**Proteins of human HaCaT keratinocytes after three days of high-irradiance blue or red light**

HaCaT is a spontaneously immortalized human keratinocyte line that is widely used as a model for the epidermis. The cells were moved to low-serum medium and then given high-irradiance blue or red LED light on a 12 h light/12 h dark cycle for three days, while control cells received sham exposure. At this irradiance both colours reduced cell viability. Blue light also raised reactive oxygen species, caused cell death and G2/M arrest, and altered mitochondrial morphology.

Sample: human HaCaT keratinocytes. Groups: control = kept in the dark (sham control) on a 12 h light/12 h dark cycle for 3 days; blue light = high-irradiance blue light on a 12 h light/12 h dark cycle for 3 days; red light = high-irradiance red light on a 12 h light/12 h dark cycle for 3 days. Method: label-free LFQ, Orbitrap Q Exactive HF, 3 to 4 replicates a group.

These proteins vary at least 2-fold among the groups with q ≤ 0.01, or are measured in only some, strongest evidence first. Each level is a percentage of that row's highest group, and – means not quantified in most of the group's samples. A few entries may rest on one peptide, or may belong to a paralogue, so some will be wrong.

- Thioredoxin reductase 1, cytoplasmic (TXNRD1): control = 3, blue light = 90, red light = 100
- Tenascin (TNC): control = 34, blue light = 100, red light = 12
- Aldo-keto reductase family 1 member C3 (AKR1C3): control = 11, blue light = 19, red light = 100
- Ras-related protein Rab-13 (RAB13): control = 100, blue light = –, red light = 19
- Aldo-keto reductase family 1 member C2 (AKR1C2): control = 24, blue light = 35, red light = 100
- Sequestosome-1 (SQSTM1): control = 28, blue light = 54, red light = 100
- Protein NipSnap homolog 3A (NIPSNAP3A): control = –, blue light = 100, red light = 29
- Zinc finger matrin-type protein 2 (ZMAT2): control = 100, blue light = 27, red light = –
- Fibroblast growth factor-binding protein 1 (FGFBP1): control = 89, blue light = 100, red light = 41
- cDNA FLJ61657, highly similar to Band 4.1-like protein 1 (B7Z653): control = 100, blue light = –, red light = 42
- NADH dehydrogenase [ubiquinone] flavoprotein 1, mitochondrial (NDUFV1): control = 100, blue light = 52, red light = 49
- Matrix metalloproteinase-14 (MMP14): control = 100, blue light = 64, red light = 48
- Integrin alpha-6 (ITGA6): control = 100, blue light = 91, red light = 50

Several proteins that the NRF2 antioxidant pathway controls are higher after light. Thioredoxin reductase 1 sits near its peak under both colours, while AKR1C3, AKR1C2 and sequestosome-1 are highest under red light. Tenascin-C peaks under blue light and is lowest under red, whereas the basement-membrane integrin ITGA6 and MMP14 are highest in control cells; because high-irradiance light killed some cells, part of the change may reflect stressed or dying populations.